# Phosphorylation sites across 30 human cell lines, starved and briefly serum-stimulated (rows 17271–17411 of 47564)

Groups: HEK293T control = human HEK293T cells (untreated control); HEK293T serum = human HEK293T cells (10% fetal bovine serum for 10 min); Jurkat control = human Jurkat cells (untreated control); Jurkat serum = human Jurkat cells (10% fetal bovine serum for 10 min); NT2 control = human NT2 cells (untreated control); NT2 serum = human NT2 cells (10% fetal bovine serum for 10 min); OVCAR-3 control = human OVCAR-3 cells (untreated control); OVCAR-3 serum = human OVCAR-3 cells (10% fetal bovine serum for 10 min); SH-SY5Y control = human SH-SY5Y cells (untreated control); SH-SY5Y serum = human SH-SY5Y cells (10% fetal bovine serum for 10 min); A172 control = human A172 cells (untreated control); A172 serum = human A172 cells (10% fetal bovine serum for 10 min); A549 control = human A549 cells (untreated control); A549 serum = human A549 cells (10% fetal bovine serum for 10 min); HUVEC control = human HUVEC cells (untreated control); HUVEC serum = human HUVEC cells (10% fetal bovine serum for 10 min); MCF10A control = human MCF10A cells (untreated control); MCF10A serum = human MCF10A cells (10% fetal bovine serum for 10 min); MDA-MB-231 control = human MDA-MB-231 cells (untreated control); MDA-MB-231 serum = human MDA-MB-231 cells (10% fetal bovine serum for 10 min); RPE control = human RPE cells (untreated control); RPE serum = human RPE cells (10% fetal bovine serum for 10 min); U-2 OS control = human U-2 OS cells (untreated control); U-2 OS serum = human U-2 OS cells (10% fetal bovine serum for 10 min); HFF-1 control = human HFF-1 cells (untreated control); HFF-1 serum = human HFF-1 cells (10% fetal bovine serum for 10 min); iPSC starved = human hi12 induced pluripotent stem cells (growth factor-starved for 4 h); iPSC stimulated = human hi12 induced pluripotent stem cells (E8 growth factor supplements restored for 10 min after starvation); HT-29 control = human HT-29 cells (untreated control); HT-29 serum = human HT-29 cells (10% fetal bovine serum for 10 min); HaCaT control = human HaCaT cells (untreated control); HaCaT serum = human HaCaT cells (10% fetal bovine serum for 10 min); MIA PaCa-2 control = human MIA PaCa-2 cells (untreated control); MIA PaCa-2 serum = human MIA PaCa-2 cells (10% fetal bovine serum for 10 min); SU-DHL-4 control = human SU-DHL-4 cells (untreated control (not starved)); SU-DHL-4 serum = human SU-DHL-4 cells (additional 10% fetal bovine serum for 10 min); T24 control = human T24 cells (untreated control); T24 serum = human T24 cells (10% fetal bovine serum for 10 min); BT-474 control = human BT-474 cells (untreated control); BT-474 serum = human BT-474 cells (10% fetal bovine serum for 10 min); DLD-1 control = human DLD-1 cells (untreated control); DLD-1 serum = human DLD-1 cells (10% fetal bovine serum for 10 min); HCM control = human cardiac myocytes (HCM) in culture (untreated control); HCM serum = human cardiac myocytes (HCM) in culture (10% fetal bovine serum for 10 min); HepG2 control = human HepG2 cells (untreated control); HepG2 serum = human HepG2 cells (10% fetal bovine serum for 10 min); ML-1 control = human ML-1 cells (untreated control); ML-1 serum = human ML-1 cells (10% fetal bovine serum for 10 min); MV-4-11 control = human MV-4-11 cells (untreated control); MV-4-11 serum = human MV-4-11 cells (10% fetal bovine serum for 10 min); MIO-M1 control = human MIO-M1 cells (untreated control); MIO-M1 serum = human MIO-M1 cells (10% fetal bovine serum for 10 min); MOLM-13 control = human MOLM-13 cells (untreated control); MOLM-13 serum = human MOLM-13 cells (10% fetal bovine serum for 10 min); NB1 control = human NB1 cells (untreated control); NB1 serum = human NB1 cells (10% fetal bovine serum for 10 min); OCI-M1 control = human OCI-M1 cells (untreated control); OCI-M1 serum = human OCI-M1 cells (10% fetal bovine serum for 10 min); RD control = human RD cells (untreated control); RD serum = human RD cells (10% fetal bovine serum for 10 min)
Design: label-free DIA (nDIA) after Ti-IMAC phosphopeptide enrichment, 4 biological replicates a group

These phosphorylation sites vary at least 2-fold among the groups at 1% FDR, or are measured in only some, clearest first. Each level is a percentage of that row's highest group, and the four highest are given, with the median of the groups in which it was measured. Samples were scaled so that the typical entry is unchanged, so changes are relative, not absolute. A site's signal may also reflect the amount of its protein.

| gene | site | accession | levels |
| --- | --- | --- | --- |
| SEH1L | S179 | Q96EE3 | OCI-M1 control (100), OCI-M1 serum (95), HepG2 serum (47), MCF10A control (42), median of 60 (22) |
| CTNNA1 | S690 | P35221 | HUVEC serum (100), HUVEC control (86), HFF-1 serum (74), MCF10A serum (56), median of 44 (19) |
| MSL3B | T168 | P0C860 | OCI-M1 control (100), OCI-M1 serum (92), iPSC starved (59), iPSC stimulated (56), median of 26 (6) |
| CA13 | S5 | Q8N1Q1 | ML-1 control (100), ML-1 serum (91), OVCAR-3 control (84), OVCAR-3 serum (78), median of 18 (16) |
| NCOA3 | S214 | Q9Y6Q9 | A549 control (100), A549 serum (97), MCF10A serum (67), SU-DHL-4 serum (66), median of 60 (26) |
| FRMD4B | S694 | Q9Y2L6 | NB1 serum (100), HUVEC serum (96), NB1 control (85), MCF10A serum (82), median of 38 (11) |
| SUGP2 | S224 | Q8IX01 | SU-DHL-4 control (100), SU-DHL-4 serum (91), NB1 serum (83), MCF10A control (80), median of 60 (26) |
| TP53BP1 | S484 | Q12888 | RD serum (100), RD control (92), ML-1 serum (58), SH-SY5Y control (42), median of 40 (16) |
| LXN | S41 | Q9BS40 | HCM control (100), HCM serum (100), HUVEC control (83), RPE control (78), median of 28 (17) |
| BPNT2 | S283 | Q9NX62 | HCM control (100), HCM serum (97), HFF-1 control (32), HFF-1 serum (28), median of 16 (6) |
| PROSER3 | S258 | Q2NL68 | MV-4-11 serum (100), MOLM-13 serum (75), MV-4-11 control (74), MOLM-13 control (67), median of 42 (32) |
| DENND2B | S539 | P78524 | OVCAR-3 serum (100), RD serum (93), RD control (91), A172 control (72), median of 38 (17) |
| PARD3 | S144 | Q8TEW0 | A549 control (100), A549 serum (89), MCF10A control (79), HFF-1 control (66), median of 54 (37) |
| PDCL3 | S43 | Q9H2J4 | MIO-M1 serum (100), NT2 control (82), MIO-M1 control (80), NT2 serum (72), median of 44 (30) |
| SCEL | T154 | O95171 | HaCaT control (100), HaCaT serum (72), OVCAR-3 control (66), OVCAR-3 serum (63), median of 10 (53) |
| MVB12B | T226 | Q9H7P6 | HepG2 serum (100), HepG2 control (77), BT-474 serum (77), A172 serum (77), median of 24 (23) |
| SCAF11 | S963 | Q99590 | SU-DHL-4 control (100), SU-DHL-4 serum (90), HaCaT control (51), NT2 control (45), median of 60 (17) |
| BRCA2 | S1818 | P51587 | iPSC stimulated (100), iPSC starved (87), MOLM-13 control (87), MOLM-13 serum (79), median of 32 (28) |
| PCM1 | S110 | Q15154 | MOLM-13 serum (100), MOLM-13 control (95), OCI-M1 control (86), OCI-M1 serum (79), median of 60 (31) |
| WDR44 | S561 | Q5JSH3 | HT-29 serum (100), HT-29 control (94), BT-474 serum (59), BT-474 control (57), median of 60 (20) |
| TNKS1BP1 | S287 | Q9C0C2 | MCF10A control (100), MCF10A serum (82), HFF-1 serum (78), BT-474 serum (61), median of 56 (16) |
| WIZ | S1134 | O95785 | NT2 control (100), BT-474 control (83), NT2 serum (80), iPSC stimulated (73), median of 48 (22) |
| PRPSAP2 | S227 | O60256 | MDA-MB-231 serum (100), MDA-MB-231 control (78), SU-DHL-4 serum (62), SU-DHL-4 control (43), median of 60 (25) |
| NME2 | S120 | P22392 | HFF-1 control (100), HFF-1 serum (74), HCM control (62), RPE control (61), median of 60 (29) |
| SRP72 | S621 | O76094 | MDA-MB-231 control (100), OVCAR-3 control (87), HEK293T control (84), MCF10A control (83), median of 60 (29) |
| MAT2A | S114 | P31153 | Jurkat serum (100), MOLM-13 control (72), Jurkat control (63), iPSC stimulated (54), median of 56 (30) |
| TCF20 | S1005 | Q9UGU0 | HaCaT control (100), SU-DHL-4 control (84), SU-DHL-4 serum (79), HFF-1 control (76), median of 60 (41) |
| SDC4 | T193 | P31431 | HepG2 serum (100), ML-1 control (81), HepG2 control (50), MCF10A control (50), median of 18 (12) |
| SIPA1L2 | T1071 | Q9P2F8 | OVCAR-3 control (100), ML-1 control (51), NB1 control (46), OVCAR-3 serum (43), median of 24 (9) |
| STXBP4 | S212 | Q6ZWJ1 | ML-1 serum (100), ML-1 control (56), NT2 serum (55), NT2 control (45), median of 24 (5) |
| SAFB | S601 | Q15424 | SH-SY5Y serum (100), T24 control (96), SH-SY5Y control (95), HEK293T control (88), median of 60 (26) |
| ZXDC | S651 | Q2QGD7 | Jurkat control (100), Jurkat serum (44), SU-DHL-4 control (2), U-2 OS serum (2), median of 10 (1) |
| EDC4 | S6 | Q6P2E9 | HCM control (100), MIO-M1 serum (70), HCM serum (65), ML-1 control (45), median of 60 (18) |
| MYH10 | S1145 | P35580 | iPSC stimulated (100), iPSC starved (61), A172 serum (43), MIA PaCa-2 serum (38), median of 40 (9) |
| HMBS | S15 | P08397 | HT-29 serum (100), HT-29 control (89), HaCaT control (64), HaCaT serum (62), median of 20 (26) |
| XRCC1 | S241 | P18887 | HT-29 control (100), Jurkat control (97), NT2 control (95), HT-29 serum (92), median of 60 (44) |
| BRD8 | T569 | Q9H0E9 | HaCaT serum (100), HaCaT control (78), SU-DHL-4 control (57), SU-DHL-4 serum (55), median of 14 (26) |
| DMXL1 | S2446 | Q9Y485 | iPSC stimulated (100), iPSC starved (94), MIA PaCa-2 control (75), MIA PaCa-2 serum (72), median of 36 (13) |
| ZDHHC5 | S345 | Q9C0B5 | MDA-MB-231 control (100), HaCaT control (87), OVCAR-3 serum (42), OVCAR-3 control (41), median of 38 (10) |
| RRP15 | T104 | Q9Y3B9 | OCI-M1 control (100), OCI-M1 serum (91), T24 control (66), iPSC starved (64), median of 52 (24) |
| DENND1A | S986 | Q8TEH3 | HFF-1 serum (100), BT-474 serum (85), BT-474 control (64), MDA-MB-231 control (38), median of 36 (8) |
| AHNAK | S256 | Q09666 | MIO-M1 serum (100), OVCAR-3 control (94), OVCAR-3 serum (83), MIA PaCa-2 control (75), median of 42 (20) |
| SMTN | S514 | P53814 | T24 control (100), HUVEC control (80), HUVEC serum (74), T24 serum (62), median of 44 (18) |
| EIF4E2 | T68 | O60573 | iPSC stimulated (100), RD control (93), A549 serum (91), RD serum (73), median of 48 (40) |
| PRPF3 | S164 | O43395 | SU-DHL-4 serum (100), OVCAR-3 control (4), OVCAR-3 serum (3), HaCaT control (3), median of 24 (1) |
| NPEPPS | Y748 | P55786 | RD control (100), RD serum (77), ML-1 control (74), ML-1 serum (65), median of 34 (11) |
| RIF1 | T409 | Q5UIP0 | MOLM-13 control (100), MOLM-13 serum (91), NT2 control (79), OCI-M1 serum (76), median of 38 (34) |
| TRA2B | S97 | P62995 | SH-SY5Y serum (100), T24 serum (96), Jurkat control (82), SH-SY5Y control (55), median of 52 (5) |
| WRAP53 | S26 | Q9BUR4 | MIO-M1 control (100), MIO-M1 serum (96), A549 control (85), RD control (84), median of 60 (46) |
| HYCC1 | S433 | Q9BYI3 | A172 serum (100), BT-474 control (81), A172 control (76), MOLM-13 serum (75), median of 44 (26) |
| CAMSAP3 | S1031 | Q9P1Y5 | HepG2 control (100), HT-29 control (96), HepG2 serum (88), HT-29 serum (76), median of 34 (9) |
| PYGO2 | S40 | Q9BRQ0 | NT2 control (100), SH-SY5Y control (90), SH-SY5Y serum (77), NT2 serum (76), median of 60 (36) |
| ARHGAP27 | S182 | Q6ZUM4 | HT-29 serum (100), HT-29 control (81), DLD-1 control (69), DLD-1 serum (44), median of 16 (26) |
| PPFIA1 | S150 | Q13136 | NB1 control (100), Jurkat control (99), NB1 serum (98), HT-29 serum (93), median of 48 (44) |
| EIF4EBP2 | T70 | Q13542 | HT-29 serum (100), iPSC starved (72), iPSC stimulated (68), NT2 serum (64), median of 60 (23) |
| SPAST | S268 | Q9UBP0 | SH-SY5Y serum (100), HepG2 control (89), HFF-1 control (83), SH-SY5Y control (82), median of 60 (28) |
| WIZ | T1213 | O95785 | NB1 serum (100), NB1 control (42), MV-4-11 serum (42), BT-474 serum (34), median of 30 (10) |
| SCEL | S10 | O95171 | HaCaT control (100), HaCaT serum (100), MCF10A control (57), OVCAR-3 control (47), median of 14 (25) |
| ATG16L2 | S234 | Q8NAA4 | MV-4-11 serum (100), MV-4-11 control (100), MIO-M1 serum (56), RPE serum (45), median of 30 (7) |
| TMPO | S335 | P42166 | RD control (100), RD serum (92), OVCAR-3 control (27), OVCAR-3 serum (20), median of 14 (7) |
| ZNF106 | S937 | Q9H2Y7 | SU-DHL-4 control (100), SU-DHL-4 serum (86), MV-4-11 serum (56), MV-4-11 control (56), median of 60 (17) |
| ICE1 | S925 | Q9Y2F5 | A549 control (100), A549 serum (86), NT2 control (78), HT-29 serum (70), median of 60 (42) |
| PPP1R13B | S332 | Q96KQ4 | OVCAR-3 control (100), OVCAR-3 serum (53), HaCaT control (49), HepG2 control (23), median of 24 (7) |
| MIER1 | S369 | Q8N108 | SU-DHL-4 serum (100), SU-DHL-4 control (88), HT-29 serum (31), MV-4-11 serum (29), median of 26 (16) |
| CBFA2T2 | S33 | O43439 | SH-SY5Y control (100), SH-SY5Y serum (97), NT2 control (97), NB1 control (82), median of 60 (16) |
| DOCK7 | S864 | Q96N67 | SH-SY5Y control (100), RPE control (85), HCM control (74), HFF-1 control (73), median of 60 (36) |
| SPAST | Y269 | Q9UBP0 | HepG2 serum (100), NB1 serum (100), ML-1 control (73), SH-SY5Y control (58), median of 30 (10) |
| ASAP1 | S785 | Q9ULH1 | HCM serum (100), RPE serum (88), HFF-1 serum (68), MDA-MB-231 control (68), median of 18 (22) |
| YES1 | S40 | P07947 | OVCAR-3 serum (100), HUVEC serum (74), HUVEC control (72), iPSC stimulated (64), median of 52 (19) |
| TMEM39B | S47 | Q9GZU3 | OCI-M1 control (100), ML-1 control (91), iPSC starved (88), iPSC stimulated (79), median of 14 (48) |
| NOLC1 | S686 | Q14978 | MIA PaCa-2 serum (100), MDA-MB-231 serum (77), DLD-1 serum (74), HEK293T serum (74), median of 60 (31) |
| AFDN | S512 | P55196 | HepG2 control (100), MCF10A control (93), HepG2 serum (92), MDA-MB-231 serum (87), median of 50 (33) |
| EPS8 | S476 | Q12929 | MIO-M1 serum (100), ML-1 serum (89), RD serum (74), MDA-MB-231 serum (73), median of 46 (23) |
| EXPH5 | S604 | Q8NEV8 | DLD-1 serum (100), HaCaT serum (86), HaCaT control (71), DLD-1 control (67), median of 16 (33) |
| RILPL1 | S361 | Q5EBL4 | MCF10A serum (100), HCM serum (69), HFF-1 serum (40), HUVEC serum (34), median of 16 (5) |
| PLIN5 | S140 | Q00G26 | HepG2 serum (100), HepG2 control (92), HT-29 serum (33), HT-29 control (23), median of 12 (2) |
| TPI1 | S106 | P60174 | SU-DHL-4 serum (100), MV-4-11 serum (90), SU-DHL-4 control (63), MV-4-11 control (33), median of 16 (15) |
| C2CD3 | S2114 | Q4AC94 | OCI-M1 control (100), HT-29 serum (97), HT-29 control (97), OCI-M1 serum (90), median of 38 (48) |
| MATR3 | T134 | P43243 | OCI-M1 control (100), OCI-M1 serum (77), HepG2 serum (57), HepG2 control (41), median of 24 (12) |
| PFKFB3 | S22 | Q16875 | OVCAR-3 control (100), HaCaT serum (67), A549 serum (62), OVCAR-3 serum (21), median of 20 (4) |
| NPIPB13 | S1129 | A6NJU9 | SU-DHL-4 control (100), SU-DHL-4 serum (94), Jurkat control (61), Jurkat serum (9), median of 6 (9) |
| ARHGAP17 | S674 | Q68EM7 | MV-4-11 control (100), MV-4-11 serum (100), ML-1 serum (74), HUVEC control (70), median of 60 (28) |
| RGS12 | S711 | O14924 | HUVEC control (100), HUVEC serum (97), MCF10A serum (54), MCF10A control (47), median of 18 (6) |
| PLEKHS1 | S185 | Q5SXH7 | OVCAR-3 serum (100), ML-1 serum (43), OVCAR-3 control (41), MIO-M1 serum (28), median of 6 (28) |
| TCF20 | S249 | Q9UGU0 | SH-SY5Y control (100), NB1 control (98), NT2 control (80), NB1 serum (76), median of 60 (22) |
| WIZ | S983 | O95785 | BT-474 serum (100), NB1 serum (96), MV-4-11 serum (68), NB1 control (67), median of 60 (27) |
| CCDC88B | S1408 | A6NC98 | MV-4-11 control (100), MV-4-11 serum (63), SU-DHL-4 control (52), SU-DHL-4 serum (30), median of 18 (7) |
| KIF1B | S1613 | O60333 | OVCAR-3 control (100), OVCAR-3 serum (94), MDA-MB-231 serum (81), RD control (76), median of 38 (42) |
| NAGK | S76 | Q9UJ70 | HFF-1 control (100), HFF-1 serum (84), HCM serum (81), HCM control (76), median of 60 (16) |
| RELCH | T143 | Q9P260 | HCM serum (100), HaCaT control (93), HCM control (92), HaCaT serum (71), median of 60 (27) |
| TNPO1 | S881 | Q92973 | SU-DHL-4 control (100), SU-DHL-4 serum (85), HUVEC control (43), HUVEC serum (40), median of 26 (12) |
| MICALL2 | S143 | Q8IY33 | HT-29 control (100), HT-29 serum (95), MIO-M1 control (87), A172 control (58), median of 52 (16) |
| PPM1H | S7 | Q9ULR3 | HepG2 serum (100), HepG2 control (93), Jurkat serum (90), NT2 serum (80), median of 26 (5) |
| NCOR2 | S54 | Q9Y618 | ML-1 serum (100), BT-474 serum (71), ML-1 control (65), HaCaT serum (53), median of 58 (23) |
| COBLL1 | S814 | Q53SF7 | HepG2 serum (100), HepG2 control (87), MCF10A serum (65), MCF10A control (49), median of 26 (7) |
| SEMA6D | S723 | Q8NFY4 | NB1 serum (100), NB1 control (83), iPSC stimulated (6), SH-SY5Y serum (6), median of 14 (2) |
| MRPS18B | S49 | Q9Y676 | iPSC stimulated (100), iPSC starved (55), U-2 OS control (40), U-2 OS serum (37), median of 30 (17) |
| PDE3A | S520 | Q14432 | HCM control (100), HCM serum (97), ML-1 control (93), ML-1 serum (75), median of 16 (40) |
| PDZD7 | T466 | Q9H5P4 | RD control (100), HT-29 control (72), RD serum (67), MV-4-11 serum (55), median of 16 (30) |
| MIDN | S419 | Q504T8 | BT-474 control (100), iPSC starved (99), BT-474 serum (94), HepG2 serum (76), median of 30 (39) |
| PMS2 | S523 | P54278 | Jurkat serum (100), Jurkat control (91), U-2 OS serum (83), MV-4-11 control (75), median of 26 (48) |
| CUL4A | S10 | Q13619 | MDA-MB-231 serum (100), MCF10A control (74), HCM control (68), MCF10A serum (56), median of 60 (21) |
| PLXNA1 | S1290 | Q9UIW2 | OVCAR-3 control (100), A172 control (98), MIO-M1 control (92), NB1 control (90), median of 36 (29) |
| ZNF629 | S52 | Q9UEG4 | NB1 control (100), MV-4-11 serum (79), MIA PaCa-2 control (75), MV-4-11 control (71), median of 40 (22) |
| TNRC18 | S1878 | O15417 | DLD-1 serum (100), HaCaT serum (63), BT-474 serum (59), MIA PaCa-2 serum (46), median of 26 (17) |
| SYNDIG1 | S137 | Q9H7V2 | NB1 serum (100), NB1 control (93), A172 serum (13), A172 control (12), median of 10 (7) |
| SRRM2 | S333 | Q9UQ35 | MIA PaCa-2 serum (100), SU-DHL-4 control (89), SU-DHL-4 serum (85), MIA PaCa-2 control (68), median of 20 (24) |
| MYOF | S558 | Q9NZM1 | T24 control (100), HCM serum (23), HCM control (15), A172 control (13), median of 16 (1) |
| TFPT | S252 | P0C1Z6 | Jurkat control (100), OVCAR-3 control (97), Jurkat serum (90), A172 control (78), median of 60 (33) |
| TANC1 | S243 | Q9C0D5 | RD control (100), ML-1 control (82), RD serum (78), HT-29 control (71), median of 34 (30) |
| KCMF1 | S2 | Q9P0J7 | HCM control (100), HT-29 serum (91), HT-29 control (90), MIO-M1 control (83), median of 60 (28) |
| EPB41L2 | T673 | O43491 | HFF-1 control (100), U-2 OS control (87), RPE control (76), A172 control (73), median of 36 (19) |
| KMT2B | T1550 | Q9UMN6 | U-2 OS control (100), U-2 OS serum (94), HepG2 control (90), MOLM-13 serum (65), median of 34 (30) |
| NHSL3 | S661 | Q9P206 | HaCaT serum (100), HaCaT control (87), U-2 OS control (60), U-2 OS serum (53), median of 34 (15) |
| SNX17 | S421 | Q15036 | HCM control (100), HCM serum (94), A172 serum (80), A172 control (70), median of 60 (21) |
| FOXL2 | S33 | P58012 | T24 control (100), T24 serum (93), OVCAR-3 control (69), HaCaT control (66), median of 12 (10) |
| ACVRL1 | S160 | P37023 | HUVEC control (100), HUVEC serum (75), HFF-1 control (20), HFF-1 serum (10), median of 10 (2) |
| TAF1D | S234 | Q9H5J8 | NT2 serum (100), RD control (97), RD serum (86), NT2 control (76), median of 26 (41) |
| FOXO3 | S75 | O43524 | BT-474 control (100), BT-474 serum (96), NB1 control (59), HEK293T serum (49), median of 26 (19) |
| BRD10 | S630 | Q5HYC2 | OCI-M1 control (100), OCI-M1 serum (56), DLD-1 serum (46), DLD-1 control (39), median of 12 (24) |
| NUP210 | S1852 | Q8TEM1 | MOLM-13 serum (100), MOLM-13 control (70), NT2 serum (55), NB1 serum (44), median of 32 (18) |
| NUP210 | S1859 | Q8TEM1 | SU-DHL-4 control (100), U-2 OS control (65), HEK293T serum (55), HaCaT serum (53), median of 34 (26) |
| BABAM1 | S44 | Q9NWV8 | HCM serum (100), HCM control (93), HUVEC serum (73), MDA-MB-231 serum (63), median of 42 (11) |
| QTRT1 | S139 | Q9BXR0 | MOLM-13 serum (100), OCI-M1 serum (99), OCI-M1 control (98), MOLM-13 control (96), median of 32 (14) |
| CDKN1C | S299 | P49918 | NT2 control (100), SH-SY5Y control (85), NT2 serum (76), SH-SY5Y serum (67), median of 18 (6) |
| RANBP2 | S1672 | P49792 | RD control (100), RD serum (67), MOLM-13 control (54), NT2 serum (36), median of 44 (7) |
| RAB3GAP2 | S450 | Q9H2M9 | NB1 serum (100), NB1 control (93), A172 serum (49), SH-SY5Y control (49), median of 60 (27) |
| NHERF2 | S254 | Q15599 | A172 control (100), MDA-MB-231 serum (95), MDA-MB-231 control (74), T24 serum (53), median of 26 (11) |
| ZMYM4 | S595 | Q5VZL5 | SU-DHL-4 serum (100), SU-DHL-4 control (84), NT2 control (72), RD serum (62), median of 38 (15) |
| SCAF1 | S719 | Q9H7N4 | SH-SY5Y control (100), SU-DHL-4 serum (92), MIA PaCa-2 serum (81), MIA PaCa-2 control (77), median of 22 (21) |
| GEN1 | S893 | Q17RS7 | SH-SY5Y serum (100), A549 control (95), U-2 OS control (87), SH-SY5Y control (79), median of 52 (24) |
| ATXN7 | S86 | O15265 | MCF10A control (100), MCF10A serum (97), SU-DHL-4 control (87), SU-DHL-4 serum (86), median of 58 (27) |
| C15orf39 | S1034 | Q6ZRI6 | MV-4-11 serum (100), MV-4-11 control (93), OCI-M1 control (48), OCI-M1 serum (40), median of 32 (9) |
| ZC3H13 | S207 | Q5T200 | SU-DHL-4 control (100), SU-DHL-4 serum (97), SH-SY5Y control (86), Jurkat control (84), median of 60 (35) |
| ANAPC1 | S60 | Q9H1A4 | iPSC stimulated (100), OCI-M1 serum (93), OCI-M1 control (92), MOLM-13 control (90), median of 18 (48) |
| TMC8 | S683 | Q8IU68 | MV-4-11 serum (100), MV-4-11 control (99), MOLM-13 control (19), SU-DHL-4 serum (12), median of 8 (10) |
| TNS3 | S602 | Q68CZ2 | HFF-1 serum (100), RPE serum (34), HFF-1 control (27), ML-1 serum (12), median of 10 (6) |
| ULK1 | S450 | O75385 | A172 serum (100), A172 control (86), RPE serum (71), RPE control (63), median of 60 (31) |
| BRSK1 | S676 | Q8TDC3 | NB1 serum (100), NB1 control (81), SH-SY5Y serum (63), SH-SY5Y control (45), median of 12 (1) |
| DNAJC21 | S423 | Q5F1R6 | Jurkat control (100), HEK293T control (75), OVCAR-3 control (64), T24 serum (64), median of 58 (15) |
| MAPRE1 | S165 | Q15691 | T24 serum (100), HUVEC control (87), HUVEC serum (82), OVCAR-3 serum (73), median of 54 (21) |